Protein levels in mouse Eml4-Alk variant 3 lung tumour cells treated with alectinib, brigatinib or lorlatinib

These cells come from mouse lung adenocarcinomas driven by Eml4-Alk variant 3, a common form of the fusion that is linked to poorer responses to ALK inhibitors. The cells were exposed to DMSO vehicle or to one of three ALK tyrosine kinase inhibitors: alectinib, brigatinib or lorlatinib. Brigatinib inhibits a broader set of kinases than the other two.

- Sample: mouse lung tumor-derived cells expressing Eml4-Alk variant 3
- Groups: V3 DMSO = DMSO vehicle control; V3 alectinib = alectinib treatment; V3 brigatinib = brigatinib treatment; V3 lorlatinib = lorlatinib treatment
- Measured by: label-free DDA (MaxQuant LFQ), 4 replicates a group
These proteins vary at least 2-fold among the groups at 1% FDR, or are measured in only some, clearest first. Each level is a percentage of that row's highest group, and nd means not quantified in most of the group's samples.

Gene,Protein,V3 DMSO,V3 alectinib,V3 brigatinib,V3 lorlatinib
Cald1,Caldesmon 1,14,67,100,78
Maoa,Amine oxidase [flavin-containing] A,22,95,100,92
Zyx,Zyxin,20,48,84,100
Cat,Catalase,22,80,54,100
Cavin1,Caveolae-associated protein 1,31,89,100,64
Cast,Calpastatin,28,100,93,61
Anxa2,Annexin A2,100,63,77,33
Tagln2,Transgelin-2,30,66,69,100
Ecpas,Proteasome adapter and scaffold protein ECM29,100,25,47,70
Plec,Plectin,59,72,100,32
Dctn1,Dynactin subunit 1,35,72,62,100
H1-1,Histone H1.1,58,100,30,45
Casp3,Caspase-3,100,46,42,37
Akr1b1,Aldo-keto reductase family 1 member B1,29,100,91,97
Ddx27,Probable ATP-dependent RNA helicase DDX27,100,37,70,47
Golim4,Golgi integral membrane protein 4,62,100,69,32
Tpt1,Translationally-controlled tumor protein,98,32,89,100
Cyb5r3,NADH-cytochrome b5 reductase 3,48,83,100,47
Rsl1d1,Ribosomal L1 domain-containing protein 1,100,85,61,46
Nup205,Nucleoporin 205,100,43,82,94
Camk2d,Calcium/calmodulin-dependent protein kinase type II subunit delta,100,69,69,36
Ehd4,EH domain-containing protein 4,100,37,54,57
Gtpbp4,GTP-binding protein 4,100,51,65,44
Atl3,Atlastin-3,46,94,100,86
Srm,Spermidine synthase,100,47,49,57
Ftsj3,pre-rRNA 2'-O-ribose RNA methyltransferase FTSJ3,100,54,73,43
Cox4i1,"Cytochrome c oxidase subunit 4 isoform 1, mitochondrial",47,100,59,76
Arhgef2,Rho guanine nucleotide exchange factor 2,100,56,67,46
Nat10,RNA cytidine acetyltransferase,96,48,100,83
Plin3,Perilipin-3,47,87,100,84
Papss1,Bifunctional 3'-phosphoadenosine 5'-phosphosulfate synthase 1,72,48,86,100
Dnmt1,DNA (cytosine-5)-methyltransferase 1,100,78,80,50

Proteins tied to ribosome production and growth, including Ddx27, Gtpbp4, Ftsj3, Rsl1d1 and spermidine synthase, peak in vehicle-treated cells. Cytoskeletal and adhesion proteins such as caldesmon, zyxin and caveolae-associated protein 1 rise under all three inhibitors. The replicates are distinct tumour-derived lines rather than repeated cultures of one line.